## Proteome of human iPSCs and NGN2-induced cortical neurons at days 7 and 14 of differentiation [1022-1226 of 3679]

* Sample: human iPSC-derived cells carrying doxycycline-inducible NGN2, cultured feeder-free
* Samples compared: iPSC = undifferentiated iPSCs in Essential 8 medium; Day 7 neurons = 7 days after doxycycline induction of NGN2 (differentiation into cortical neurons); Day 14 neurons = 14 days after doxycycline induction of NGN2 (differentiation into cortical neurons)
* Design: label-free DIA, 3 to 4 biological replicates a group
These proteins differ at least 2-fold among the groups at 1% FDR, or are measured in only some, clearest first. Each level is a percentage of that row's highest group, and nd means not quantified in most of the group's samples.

symbol	protein_name	iPSC	Day 7 neurons	Day 14 neurons
CERS1	Ceramide synthase 1	13	nd	100
CYTH1	Cytohesin-1	26	73	100
UQCC3	Ubiquinol-cytochrome-c reductase complex assembly factor 3	100	19	16
TPM1	Tropomyosin alpha-1 chain	100	29	29
UBE3B	Ubiquitin-protein ligase E3B	24	100	94
ZNF358	Zinc finger protein 358	21	88	100
LRCH1	Leucine-rich repeat and calponin homology domain-containing protein 1	24	100	75
DAAM1	Disheveled-associated activator of morphogenesis 1	27	72	100
SLC30A9	Proton-coupled zinc antiporter SLC30A9, mitochondrial	28	82	100
ATF7IP	Activating transcription factor 7-interacting protein 1	100	36	22
CLASP2	CLIP-associating protein 2	25	100	94
FAM200C	Protein FAM200C	14	70	100
MINDY1	Ubiquitin carboxyl-terminal hydrolase MINDY-1	20	98	100
PHAX	Phosphorylated adapter RNA export protein	100	40	26
DHX33	ATP-dependent RNA helicase DHX33	100	21	23
TTF1	Transcription termination factor 1	100	23	19
KIDINS220	Kinase D-interacting substrate of 220 kDa	28	86	100
RNASEH2C	Ribonuclease H2 subunit C	100	nd	16
RFC2	Replication factor C subunit 2	100	29	39
TERF1	Telomeric repeat-binding factor 1	100	24	24
DDX10	Probable ATP-dependent RNA helicase DDX10	100	24	24
TMTC4	Protein O-mannosyl-transferase TMTC4	12	96	100
ELMO2	Engulfment and cell motility protein 2	28	99	100
CYB5A	Cytochrome b5	100	44	28
FLT1	Vascular endothelial growth factor receptor 1	100	15	17
ARID3B	AT-rich interactive domain-containing protein 3B	100	65	27
DYNC1LI1	Cytoplasmic dynein 1 light intermediate chain 1	27	100	75
AADAT	Kynurenine/alpha-aminoadipate aminotransferase, mitochondrial	23	83	100
IRF2BPL	Probable E3 ubiquitin-protein ligase IRF2BPL	100	27	31
TRAPPC9	Trafficking protein particle complex subunit 9	30	94	100
MAPDA	N6-Methyl-AMP deaminase	17	100	56
PPM1H	Protein phosphatase 1H	23	60	100
C6orf136	Uncharacterized protein C6orf136	18	73	100
NHSL3	NHS-like protein 3	100	17	nd
ACTR10	Actin-related protein 10	27	100	76
NUSAP1	Nucleolar and spindle-associated protein 1	100	nd	18
CASK	Peripheral plasma membrane protein CASK	26	79	100
HAT1	Histone acetyltransferase type B catalytic subunit	100	27	35
UAP1L1	UDP-N-acetylhexosamine pyrophosphorylase-like protein 1	26	100	89
DHPS	Deoxyhypusine synthase	100	40	23
TBC1D10A	TBC1 domain family member 10A	19	79	100
NIFK	MKI67 FHA domain-interacting nucleolar phosphoprotein	100	27	31
EXOC8	Exocyst complex component 8	30	91	100
HMGN5	High mobility group nucleosome-binding domain-containing protein 5	100	37	13
B3GALNT1	UDP-GalNAc:beta-1,3-N-acetylgalactosaminyltransferase 1	20	78	100
GDF11	Growth/differentiation factor 11	nd	15	100
NDE1	Nuclear distribution protein nudE homolog 1	100	16	43
HAUS6	HAUS augmin-like complex subunit 6	100	27	37
NAGK	N-acetyl-D-glucosamine kinase	27	100	86
PNO1	RNA-binding protein PNO1	100	29	30
CIP2A	Protein CIP2A	100	nd	23
HINT2	Adenosine 5'-monophosphoramidase HINT2	28	100	96
RADIL	Ras-associating and dilute domain-containing protein	22	86	100
TRIM59	Tripartite motif-containing protein 59	100	17	17
PRKAA1	5'-AMP-activated protein kinase catalytic subunit alpha-1	29	91	100
TCOF1	Treacle protein	100	39	27
SHOC2	Leucine-rich repeat protein SHOC-2	24	100	82
MCCC1	Methylcrotonoyl-CoA carboxylase subunit alpha, mitochondrial	29	90	100
ABHD16A	Phosphatidylserine lipase ABHD16A	29	94	100
PASK	PAS domain-containing serine/threonine-protein kinase	100	21	27
FAM168A	Protein FAM168A	23	91	100
ZFYVE1	Zinc finger FYVE domain-containing protein 1	26	100	99
RASA1	Ras GTPase-activating protein 1	31	97	100
PRORP	Mitochondrial ribonuclease P catalytic subunit	100	30	27
PRXL2A	Peroxiredoxin-like 2A	30	80	100
COX7A2	Cytochrome c oxidase subunit 7A2, mitochondrial	11	99	100
TM7SF2	Delta(14)-sterol reductase TM7SF2	25	99	100
BST2	Bone marrow stromal antigen 2	100	16	21
PTPRD	Receptor-type tyrosine-protein phosphatase delta	29	75	100
LIMD1	LIM domain-containing protein 1	100	23	26
RAB8B	Ras-related protein Rab-8B	25	79	100
SPARC	SPARC	100	25	41
CHTF18	Chromosome transmission fidelity protein 18 homolog	100	16	24
DRG1	Developmentally-regulated GTP-binding protein 1	100	35	28
POU5F1	POU domain, class 5, transcription factor 1	100	17	34
ARHGAP21	Rho GTPase-activating protein 21	26	89	100
RAB5B	Ras-related protein Rab-5B	27	100	100
POMT1	Protein O-mannosyl-transferase 1	19	87	100
EZR	Ezrin	100	67	28
GNPNAT1	Glucosamine 6-phosphate N-acetyltransferase	100	20	15
RAPH1	Ras-associated and pleckstrin homology domains-containing protein 1	28	85	100
PDLIM5	PDZ and LIM domain protein 5	100	24	23
FGFR1	Fibroblast growth factor receptor 1	100	17	33
FADS2	Acyl-CoA 6-desaturase	100	31	26
BRD2	Bromodomain-containing protein 2	100	38	28
UBXN4	UBX domain-containing protein 4	100	32	26
SLC7A6	Y+L amino acid transporter 2	27	79	100
TAGLN2	Transgelin-2	100	87	27
ZHX1	Zinc fingers and homeoboxes protein 1	12	100	65
EIF4G1	Eukaryotic translation initiation factor 4 gamma 1	100	36	30
HDAC5	Histone deacetylase 5	17	97	100
LSG1	Large subunit GTPase 1 homolog	100	28	32
SH3BP1	SH3 domain-binding protein 1	100	30	27
GATAD2A	Transcriptional repressor p66-alpha	100	36	29
ICA1	Islet cell autoantigen 1	24	77	100
BPHL	Serine hydrolase BPHL	31	99	100
HLTF	Helicase-like transcription factor	100	25	24
SLC38A2	Sodium-coupled neutral amino acid symporter 2	100	30	30
GLMP	Glycosylated lysosomal membrane protein	100	26	30
NVL	Nuclear valosin-containing protein-like	100	29	30
PIK3C2A	Phosphatidylinositol 4-phosphate 3-kinase C2 domain-containing subunit alpha	100	29	34
CLCN5	H(+)/Cl(-) exchange transporter 5	17	93	100
DIP2B	Disco-interacting protein 2 homolog B	30	86	100
HPDL	4-hydroxyphenylpyruvate dioxygenase-like protein	100	37	30
RPS19	Small ribosomal subunit protein eS19	100	34	27
PIP4P1	Type 1 phosphatidylinositol 4,5-bisphosphate 4-phosphatase	22	79	100
RHOG	Rho-related GTP-binding protein RhoG	100	22	32
CKM	Creatine kinase M-type	25	100	46
POLE	DNA polymerase epsilon catalytic subunit A	100	nd	19
CD55	Complement decay-accelerating factor	24	96	100
PRRC2C	Protein PRRC2C	100	41	28
ARSF	Arylsulfatase F	21	100	99
KIF26A	Kinesin-like protein KIF26A	25	100	62
LYSMD1	LysM and putative peptidoglycan-binding domain-containing protein 1	24	100	93
DPYSL2	Dihydropyrimidinase-related protein 2	26	87	100
MAP2K4	Dual specificity mitogen-activated protein kinase kinase 4	31	89	100
PCLAF	PCNA-associated factor	100	nd	18
SYNGR2	Synaptogyrin-2	100	nd	20
WRN	Bifunctional 3'-5' exonuclease/ATP-dependent helicase WRN	100	17	22
GNE	Bifunctional UDP-N-acetylglucosamine 2-epimerase/N-acetylmannosamine kinase	30	91	100
UNC13A	Protein unc-13 homolog A	22	98	100
PCDH1	Protocadherin-1	100	24	32
ZCCHC8	Zinc finger CCHC domain-containing protein 8	100	26	27
CRTAP	Cartilage-associated protein	100	32	32
TMEM132A	Transmembrane protein 132A	26	100	99
DDX27	Probable ATP-dependent RNA helicase DDX27	100	30	31
TRMT1	tRNA (guanine(26)-N(2))-dimethyltransferase	100	35	30
PREX1	Phosphatidylinositol 3,4,5-trisphosphate-dependent Rac exchanger 1 protein	28	87	100
RBP1	Retinol-binding protein 1	25	100	93
PSMG2	Proteasome assembly chaperone 2	100	24	25
RFC4	Replication factor C subunit 4	100	29	40
NAPG	Gamma-soluble NSF attachment protein	30	100	86
BIN1	Myc box-dependent-interacting protein 1	28	83	100
SPRYD7	SPRY domain-containing protein 7	26	100	85
VRK2	Serine/threonine-protein kinase VRK2	100	24	19
GLB1	Beta-galactosidase	30	90	100
STK38	Serine/threonine-protein kinase 38	29	100	95
FAM124A	Protein FAM124A	100	22	21
HACL1	2-hydroxyacyl-CoA lyase 1	100	29	35
SOS1	Son of sevenless homolog 1	30	75	100
IFRD1	Interferon-related developmental regulator 1	22	85	100
ETFA	Electron transfer flavoprotein subunit alpha, mitochondrial	31	96	100
WIPI2	WD repeat domain phosphoinositide-interacting protein 2	28	100	100
POLR2D	DNA-directed RNA polymerase II subunit RPB4	100	32	26
OTULINL	Inactive ubiquitin thioesterase OTULINL	23	93	100
RPLP1	Large ribosomal subunit protein P1	100	34	23
HMGCL	Hydroxymethylglutaryl-CoA lyase, mitochondrial	25	100	88
SALL1	Sal-like protein 1	100	25	34
ATP6V1H	V-type proton ATPase subunit H	28	100	100
DYRK1B	Dual specificity tyrosine-phosphorylation-regulated kinase 1B	31	98	100
CKB	Creatine kinase B-type	26	100	68
SORBS3	Vinexin	100	nd	18
MOB2	MOB kinase activator 2	31	92	100
FXR2	RNA-binding protein FXR2	33	100	91
HMGCR	3-hydroxy-3-methylglutaryl-coenzyme A reductase	100	67	28
CENPS	Centromere protein S	100	nd	17
GNAS	Guanine nucleotide-binding protein G(s) subunit alpha isoforms XLas	29	91	100
GPN3	GPN-loop GTPase 3	100	26	27
RABGAP1	Rab GTPase-activating protein 1	31	98	100
RPS28	Small ribosomal subunit protein eS28	100	39	28
ACP2	Lysosomal acid phosphatase	31	100	91
ATG2B	Autophagy-related protein 2 homolog B	29	100	97
TERF2IP	Telomeric repeat-binding factor 2-interacting protein 1	26	100	74
TGFBRAP1	Transforming growth factor-beta receptor-associated protein 1	29	82	100
ZEB2	Zinc finger E-box-binding homeobox 2	16	77	100
ZNF445	Zinc finger protein 445	22	97	100
ZNF768	Zinc finger protein 768	28	100	99
ANXA2	Annexin A2	30	100	69
MYH9	Myosin-9	100	50	33
ATR	Serine/threonine-protein kinase ATR	100	26	27
CDC42BPA	Serine/threonine-protein kinase MRCK alpha	30	100	99
ATP6V1B2	V-type proton ATPase subunit B, brain isoform	29	100	99
RBM19	Probable RNA-binding protein 19	100	25	31
SLC25A4	ADP/ATP translocase 1	29	84	100
RAB22A	Ras-related protein Rab-22A	25	93	100
PDXP	Chronophin	24	100	100
BPTF	Nucleosome-remodeling factor subunit BPTF	100	31	35
MPZL1	Myelin protein zero-like protein 1	25	68	100
ITGA7	Integrin alpha-7	29	78	100
ARHGAP35	Rho GTPase-activating protein 35	29	73	100
TOR2A	Torsin-2A	18	95	100
POLR1E	DNA-directed RNA polymerase I subunit RPA49	100	30	30
STK25	Serine/threonine-protein kinase 25	26	100	80
ARVCF	Splicing regulator ARVCF	29	73	100
SLC25A22	Mitochondrial glutamate carrier 1	30	93	100
RPS12	Small ribosomal subunit protein eS12	100	42	33
WASF2	Actin-binding protein WASF2	100	36	27
BCAM	Basal cell adhesion molecule	100	30	36
CDR2L	Cerebellar degeneration-related protein 2-like	25	100	61
DDX18	ATP-dependent RNA helicase DDX18	100	29	30
TATDN1	Deoxyribonuclease TATDN1	100	37	30
PDK1	[Pyruvate dehydrogenase (acetyl-transferring)] kinase isozyme 1, mitochondrial	31	93	100
COMMD2	COMM domain-containing protein 2	23	100	94
MYEF2	Myelin expression factor 2	30	100	83
CGNL1	Cingulin-like protein 1	100	15	nd
DYNLT3	Dynein light chain Tctex-type 3	18	72	100
PCSK1	Neuroendocrine convertase 1	nd	25	100
PPP1R12A	Protein phosphatase 1 regulatory subunit 12A	100	33	28
DLGAP4	Disks large-associated protein 4	28	100	89
DNAJC2	DnaJ homolog subfamily C member 2	100	37	31
XRN2	5'-3' exoribonuclease 2	100	40	32
CYP4X1	Cytochrome P450 4X1	nd	18	100
SGTB	Small glutamine-rich tetratricopeptide repeat-containing protein beta	27	100	92
RALGAPA1	Ral GTPase-activating protein subunit alpha-1	30	100	97
TIGD2	Tigger transposable element-derived protein 2	24	100	97